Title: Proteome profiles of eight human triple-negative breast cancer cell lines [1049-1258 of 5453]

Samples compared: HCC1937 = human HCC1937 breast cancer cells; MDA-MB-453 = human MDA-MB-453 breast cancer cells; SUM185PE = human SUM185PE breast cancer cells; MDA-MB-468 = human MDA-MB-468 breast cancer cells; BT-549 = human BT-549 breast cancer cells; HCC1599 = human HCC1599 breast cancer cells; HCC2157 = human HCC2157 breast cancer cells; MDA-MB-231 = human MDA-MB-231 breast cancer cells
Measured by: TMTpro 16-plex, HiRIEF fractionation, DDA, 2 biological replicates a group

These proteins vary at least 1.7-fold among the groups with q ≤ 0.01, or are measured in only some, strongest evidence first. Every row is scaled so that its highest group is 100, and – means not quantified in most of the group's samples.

Gene name	Protein	HCC1937	MDA-MB-453	SUM185PE	MDA-MB-468	BT-549	HCC1599	HCC2157	MDA-MB-231
TRERF1	Transcriptional-regulating factor 1	36	27	58	26	51	32	27	100
CGAS	Cyclic GMP-AMP synthase	68	39	23	24	45	29	63	100
CTSH	cathepsin H	100	25	17	58	15	50	63	55
FYCO1	FYVE and coiled-coil domain-containing protein 1	47	67	100	31	36	46	28	53
FLNB	Filamin-B	44	14	38	24	34	74	35	100
PSAP	Prosaposin	33	21	51	25	21	27	100	29
B4GALT4	Beta-1,4-galactosyltransferase 4	100	28	39	79	37	26	34	33
HYCC1	Hyccin	67	22	52	81	100	49	68	90
CFB	Complement factor B	85	34	34	46	100	35	25	57
SRC	Proto-oncogene tyrosine-protein kinase Src	40	24	30	46	56	76	100	47
RAB36	Ras-related protein Rab-36	32	43	52	28	69	36	100	29
ASXL2	ASXL transcriptional regulator 2	60	22	100	65	46	68	51	46
ARHGAP22	Rho GTPase activating protein 22	26	23	23	24	24	41	35	100
KATNAL1	Katanin p60 ATPase-containing subunit A-like 1	49	27	48	34	100	27	57	63
SDCBP2	Syntenin-2	83	33	56	100	32	32	26	29
CLEC11A	C-type lectin domain family 11 member A	27	40	30	36	44	48	100	46
CDH1	Cadherin-1	100	19	44	42	18	37	45	24
LCP1	Plastin-2	100	14	13	13	12	12	11	27
WARS1	Tryptophan--tRNA ligase, cytoplasmic	100	46	56	39	63	30	34	76
LRP1	Prolow-density lipoprotein receptor-related protein 1	35	36	26	26	100	26	36	44
APBB1	Amyloid beta precursor protein binding family B member 1	44	32	30	28	100	55	43	46
PTGIS	Prostacyclin synthase	100	27	28	61	58	33	87	29
DCP1B	mRNA-decapping enzyme 1B	100	86	69	27	65	45	55	48
DNAJC1	DnaJ homolog subfamily C member 1	41	41	100	29	37	20	33	28
QDPR	Dihydropteridine reductase	45	45	44	29	41	70	100	58
BLNK	B-cell linker protein	29	76	100	37	27	33	27	33
WLS	Wnt ligand secretion mediator	58	28	35	60	100	40	31	53
TBC1D30	TBC1 domain family member 30	34	100	71	40	28	38	42	33
PPP2R5A	Serine/threonine-protein phosphatase 2A 56 kDa regulatory subunit alpha isoform	44	69	54	59	31	40	100	35
CADPS2	Calcium-dependent secretion activator 2	17	35	100	33	19	22	21	27
TMEM51	Transmembrane protein 51	100	26	23	42	32	20	16	26
PRXL2C	peroxiredoxin like 2C	53	28	21	41	100	25	44	57
ERBB2	Receptor tyrosine-protein kinase erbB-2	32	100	37	23	32	39	50	34
FCHSD1	F-BAR and double SH3 domains protein 1	30	39	32	53	55	39	35	100
PRC1	Protein regulator of cytokinesis 1	74	31	33	42	100	84	41	77
ASMTL	Probable bifunctional dTTP/UTP pyrophosphatase/methyltransferase protein	83	100	41	62	88	26	67	97
YOD1	Ubiquitin thioesterase OTU1	33	37	100	37	30	50	33	31
PTPRG	Receptor-type tyrosine-protein phosphatase gamma	27	40	34	33	61	100	33	62
ODF2L	Protein BCAP	29	100	18	50	45	20	16	36
STK24	serine/threonine kinase 24	100	30	63	55	52	37	25	47
PACSIN1	protein kinase C and casein kinase substrate in neurons 1	84	23	23	100	23	61	79	24
HMGN5	High mobility group nucleosome-binding domain-containing protein 5	29	100	30	11	19	23	24	17
CTSD	cathepsin D	63	42	100	58	30	34	84	82
CKMT1A	Creatine kinase U-type, mitochondrial	38	100	51	38	29	68	82	30
CHERP	Calcium homeostasis endoplasmic reticulum protein	32	33	31	30	35	53	100	27
THNSL1	Threonine synthase-like 1	33	28	36	25	32	45	100	32
RFESD	Rieske domain-containing protein	34	28	85	55	100	37	62	78
NXN	Nucleoredoxin	36	30	41	37	80	100	80	87
MAGED1	Melanoma-associated antigen D1	67	51	65	27	67	39	100	46
GRB2	Growth factor receptor-bound protein 2	31	100	24	32	26	29	27	32
TRMU	Mitochondrial tRNA-specific 2-thiouridylase 1	28	100	38	41	34	32	57	35
TRAF1	TNF receptor-associated factor 1	39	35	27	31	79	31	29	100
GLI3	Transcriptional activator GLI3	33	95	100	41	77	31	34	36
ATAD1	Outer mitochondrial transmembrane helix translocase	29	75	100	80	68	61	70	74
ZNF552	Zinc finger protein 552	44	32	100	37	28	30	43	29
CNKSR1	Connector enhancer of kinase suppressor of ras 1	100	63	81	74	23	52	56	53
CNTN1	Contactin-1	100	31	52	31	34	61	34	27
CNKSR3	Connector enhancer of kinase suppressor of ras 3	31	33	33	33	100	89	58	50
EEPD1	Endonuclease/exonuclease/phosphatase family domain-containing protein 1	57	42	25	46	100	42	28	40
NRBP2	Nuclear receptor-binding protein 2	48	30	24	33	49	40	100	39
ADA	Adenosine deaminase	90	30	57	84	44	53	100	41
LAD1	Ladinin-1	100	31	73	72	22	53	29	26
NPL	N-acetylneuraminate pyruvate lyase	69	30	44	36	30	64	100	30
GPAT3	Glycerol-3-phosphate acyltransferase 3	37	23	29	31	29	23	100	90
GRHL3	grainyhead like transcription factor 3	33	51	36	41	30	100	33	28
IMPA2	Inositol monophosphatase 2	36	27	25	100	33	51	39	24
UBTF	Nucleolar transcription factor 1	34	32	30	31	33	54	100	27
PI3	Elafin	100	12	16	23	14	11	11	13
MICALL2	MICAL-like protein 2	68	57	100	94	39	34	30	52
RBCK1	RanBP-type and C3HC4-type zinc finger-containing protein 1	67	54	100	45	36	40	31	62
RB1	Retinoblastoma-associated protein	23	100	58	22	23	60	28	65
LMAN1	Protein ERGIC-53	31	38	100	32	41	36	54	41
ADGRF5	Adhesion G protein-coupled receptor F5	37	29	30	28	28	31	44	100
ATL1	Atlastin-1	43	27	32	38	100	52	43	87
TRIT1	tRNA dimethylallyltransferase	41	31	37	53	49	35	100	50
CHMP7	Charged multivesicular body protein 7	40	44	46	51	100	25	42	43
NT5DC1	5'-nucleotidase domain-containing protein 1	61	61	39	100	31	47	48	38
ECE1	endothelin converting enzyme 1	46	47	35	31	94	36	36	100
TNFRSF10B	Tumor necrosis factor receptor superfamily member 10B	44	29	48	31	100	26	38	56
NKX2-5	Homeobox protein Nkx-2.5	60	36	47	30	31	26	100	33
JADE3	Protein Jade-3	41	100	49	55	43	56	24	42
NDOR1	NADPH-dependent diflavin oxidoreductase 1	37	100	48	31	42	27	39	31
COA4	Cytochrome c oxidase assembly factor 4 homolog, mitochondrial	17	49	34	62	100	42	45	67
ASNS	Asparagine synthetase [glutamine-hydrolyzing]	33	28	87	47	63	39	36	100
DHRS3	Short-chain dehydrogenase/reductase 3	41	16	30	100	58	14	34	32
ARHGAP45	Rho GTPase-activating protein 45	37	30	31	31	35	33	42	100
CDR2L	Cerebellar degeneration-related protein 2-like	42	100	34	31	24	23	30	25
SLC1A4	Neutral amino acid transporter A	20	61	100	44	20	38	24	27
CDKN2C	Cyclin-dependent kinase 4 inhibitor C	27	31	34	25	100	27	33	38
MAOB	Amine oxidase [flavin-containing] B	46	30	36	32	34	34	26	100
APEX2	DNA-(apurinic or apyrimidinic site) endonuclease 2	46	94	30	100	92	40	92	61
KRT8	Keratin, type II cytoskeletal 8	80	41	100	71	26	62	33	50
SLC39A13	solute carrier family 39 member 13	42	41	64	39	67	23	57	100
SGK3	Serine/threonine-protein kinase Sgk3	31	25	24	30	28	53	100	27
XBP1	X-box binding protein 1	32	100	46	28	26	27	31	26
FAHD2A	Oxaloacetate tautomerase FAHD2A, mitochondrial	62	28	24	37	39	36	100	43
STRA6	Receptor for retinol uptake STRA6	41	21	27	100	27	23	22	28
FKBP11	Peptidyl-prolyl cis-trans isomerase FKBP11	100	32	23	16	26	17	45	29
PCM1	Pericentriolar material 1 protein	54	28	32	37	100	23	26	44
ITPR1	Inositol 1,4,5-trisphosphate-gated calcium channel ITPR1	26	100	27	25	77	20	35	32
DOCK8	dedicator of cytokinesis 8	45	24	31	54	22	100	41	24
C1GALT1	Glycoprotein-N-acetylgalactosamine 3-beta-galactosyltransferase 1	52	49	70	76	100	38	28	70
BMERB1	bMERB domain containing 1	26	30	27	42	100	28	27	49
EPHB2	EPH receptor B2	42	30	30	83	30	25	38	100
HOOK1	Protein Hook homolog 1	100	75	94	91	27	79	34	30
IGF2BP2	Insulin-like growth factor 2 mRNA-binding protein 2	66	32	67	41	89	100	36	96
DCBLD2	Discoidin, CUB and LCCL domain-containing protein 2	48	30	27	35	100	25	25	89
RBM25	RNA-binding protein 25	100	70	68	28	20	31	28	25
RNASET2	ribonuclease T2	30	43	100	26	20	39	36	28
INPP5D	Phosphatidylinositol 3,4,5-trisphosphate 5-phosphatase 1	28	26	28	27	23	26	100	26
CD44	CD44 antigen	64	22	22	83	100	33	44	65
RAB20	Ras-related protein Rab-20	56	44	100	56	32	48	34	44
POLR2M	DNA-directed RNA polymerase II subunit GRINL1A, isoforms 4/5	100	63	56	47	34	54	12	38
GAS1	Growth arrest-specific protein 1	32	27	28	29	42	100	33	30
PLAT	plasminogen activator, tissue type	24	18	16	18	22	22	17	100
PRUNE1	Exopolyphosphatase PRUNE1	33	65	48	51	37	100	95	31
GATA2	Endothelial transcription factor GATA-2	45	37	100	26	26	25	41	29
DNMT3A	DNA (cytosine-5)-methyltransferase 3A	40	52	86	46	38	49	100	33
TNFAIP8	Tumor necrosis factor alpha-induced protein 8	45	24	35	38	100	36	34	40
RGCC	Regulator of cell cycle RGCC	100	23	78	46	31	96	39	42
RILPL2	RILP-like protein 2	26	38	30	35	18	20	28	100
MYL9	Myosin regulatory light polypeptide 9	32	27	32	28	51	26	25	100
MAPRE2	Microtubule-associated protein RP/EB family member 2	41	32	67	28	59	100	86	49
EMC9	ER membrane protein complex subunit 9	74	75	60	31	100	29	47	57
SLC25A35	Solute carrier family 25 member 35	51	37	34	28	42	39	100	26
CSAD	Cysteine sulfinic acid decarboxylase	35	97	42	44	30	34	100	28
SEMA4D	Semaphorin-4D	100	34	54	50	23	46	39	41
PFN2	Profilin-2	66	38	100	31	92	58	86	34
ZFP82	Zinc finger protein 82 homolog	78	31	40	85	78	100	83	55
PTGR3	Prostaglandin reductase 3	31	59	92	59	55	56	100	45
ECI2	enoyl-CoA delta isomerase 2	47	100	53	44	75	31	24	92
UBN1	Ubinuclein-1	49	100	50	26	58	72	52	45
CDKN1B	Cyclin-dependent kinase inhibitor 1B	39	44	100	16	24	22	19	19
SOBP	Sine oculis-binding protein homolog	30	29	49	37	39	65	100	24
RHOBTB3	Rho-related BTB domain-containing protein 3	37	26	40	29	35	34	100	95
MDK	midkine	67	18	100	54	99	60	53	34
PUM3	Pumilio homolog 3	37	32	33	40	44	60	100	44
HEXA	hexosaminidase subunit alpha	96	100	31	62	43	76	87	86
SLC29A1	Equilibrative nucleoside transporter 1	34	61	23	47	94	70	100	82
S100A14	Protein S100-A14	96	91	100	79	24	25	24	27
ZSCAN5A	zinc finger and SCAN domain containing 5A	60	44	100	39	42	31	35	27
TMPRSS2	transmembrane serine protease 2	36	35	46	75	29	100	33	35
ISG15	Ubiquitin-like protein ISG15	84	77	29	36	53	28	41	100
C3	Complement C3	41	20	19	25	21	20	100	31
TICRR	Treslin	52	43	23	32	36	100	36	31
FAM234B	Protein FAM234B	47	36	40	28	69	41	100	63
KLK5	Kallikrein-5	100	15	14	41	16	17	18	15
TMEM135	Transmembrane protein 135	14	100	35	26	15	33	22	21
ENO3	Beta-enolase	47	41	31	40	100	35	48	82
NMI	N-myc-interactor	100	32	31	64	73	45	33	64
HADHB	Trifunctional enzyme subunit beta, mitochondrial	44	41	56	43	32	37	100	36
QNG1	Queuosine 5'-phosphate N-glycosylase/hydrolase	66	68	27	39	42	52	33	100
NUS1	Dehydrodolichyl diphosphate synthase complex subunit NUS1	26	27	29	46	100	42	66	39
ALAS1	5-aminolevulinate synthase, non-specific, mitochondrial	56	32	33	63	58	37	100	39
SEC24D	Protein transport protein Sec24D	39	55	100	34	52	25	37	58
OBI1	ORC ubiquitin ligase 1	100	41	37	64	51	42	33	49
TRIM65	E3 ubiquitin-protein ligase TRIM65	35	39	49	46	38	77	100	29
PLS3	Plastin-3	72	49	33	100	87	64	43	93
ICA1	islet cell autoantigen 1	35	100	96	78	22	44	46	34
TMEM65	Transmembrane protein 65	32	42	52	32	32	62	100	32
TRIM55	Tripartite motif-containing protein 55	83	31	31	37	38	27	100	43
SELENON	selenoprotein N	33	31	46	67	58	32	100	35
SIRPA	Tyrosine-protein phosphatase non-receptor type substrate 1	80	79	100	32	92	30	41	31
SPIN4	Spindlin-4	57	44	36	100	28	35	39	28
ITPKB	Inositol-trisphosphate 3-kinase B	43	100	60	40	33	52	100	34
EFNA1	Ephrin-A1	30	37	33	30	28	100	48	25
RAB3IP	RAB3A interacting protein	61	86	100	79	78	80	27	43
ARFGEF3	Brefeldin A-inhibited guanine nucleotide-exchange protein 3	21	100	50	35	23	31	21	25
MKI67	Proliferation marker protein Ki-67	100	36	23	56	37	61	32	45
NUDT14	Uridine diphosphate glucose pyrophosphatase NUDT14	50	50	100	36	33	35	44	44
GSTM3	Glutathione S-transferase Mu 3	100	26	32	54	61	48	63	99
VOPP1	WW domain binding protein VOPP1	40	29	43	100	74	31	25	31
DCLK1	Serine/threonine-protein kinase DCLK1	28	85	36	34	100	66	32	69
UBXN2A	UBX domain-containing protein 2A	35	36	42	100	39	25	40	34
PLAUR	Urokinase plasminogen activator surface receptor	66	32	41	66	100	38	28	86
CTNNAL1	Alpha-catulin	37	38	59	27	100	42	61	98
HMOX1	Heme oxygenase 1	34	33	30	38	100	41	42	30
SLC19A1	Reduced folate transporter	20	31	31	50	100	42	54	18
PDLIM5	PDZ and LIM domain protein 5	62	38	34	62	100	41	67	70
KMT5B	Histone-lysine N-methyltransferase KMT5B	42	79	58	59	47	100	33	35
LYN	Tyrosine-protein kinase Lyn	59	24	27	36	52	81	100	50
APLP2	Amyloid beta precursor like protein 2	46	32	34	41	100	38	48	61
RRAS2	Ras-related protein R-Ras2	69	32	63	54	100	71	53	100
CLU	Clusterin	66	37	32	42	100	27	61	22
CARD10	Caspase recruitment domain-containing protein 10	60	35	94	100	70	40	45	56
PHLDB3	Pleckstrin homology-like domain family B member 3	73	100	47	91	38	48	34	37
ZC3H12C	zinc finger CCCH-type containing 12C	55	26	68	22	51	35	31	100
SPTLC3	Serine palmitoyltransferase 3	42	26	59	35	24	25	36	100
CLIP1	CAP-Gly domain-containing linker protein 1	70	30	100	33	25	34	18	32
SYBU	syntabulin	100	42	39	93	29	58	39	39
GSTA4	Glutathione S-transferase A4	42	25	27	32	75	100	94	45
SULT2B1	Sulfotransferase 2B1	92	42	100	89	28	32	28	33
FMN1	Formin-1	100	33	45	51	30	47	42	98
RAB31	Ras-related protein Rab-31	43	28	30	78	100	35	31	59
TSPYL5	Testis-specific Y-encoded-like protein 5	100	24	96	41	33	92	48	40
PHF1	PHD finger protein 1	45	56	77	60	60	32	29	100
FCHO2	F-BAR domain only protein 2	37	65	100	53	44	40	33	69
SMYD3	Histone-lysine N-methyltransferase SMYD3	42	40	56	30	48	100	62	63
KCTD5	BTB/POZ domain-containing protein KCTD5	80	57	57	25	79	59	75	100
ATP9B	Probable phospholipid-transporting ATPase IIB	21	100	62	43	12	51	29	88
ERC1	ELKS/RAB6-interacting/CAST family member 1	100	30	36	26	23	31	16	30
PTPRE	Receptor-type tyrosine-protein phosphatase epsilon	41	30	31	25	81	28	29	100
ACAT1	Acetyl-CoA acetyltransferase, mitochondrial	38	33	29	40	46	39	100	46
YBX2	Y-box-binding protein 2	51	100	33	49	27	90	20	22
MAMLD1	mastermind like domain containing 1	29	69	27	58	100	28	45	67
MOCS2	Molybdopterin synthase catalytic subunit	100	77	71	56	78	35	42	87
WDR83	WD repeat domain-containing protein 83	40	42	32	45	35	100	39	39
RPS6KA1	Ribosomal protein S6 kinase alpha-1	67	28	52	100	54	76	73	54
CPNE3	Copine-3	36	51	41	32	31	45	100	39
ACE	Angiotensin-converting enzyme	48	53	46	31	33	53	100	33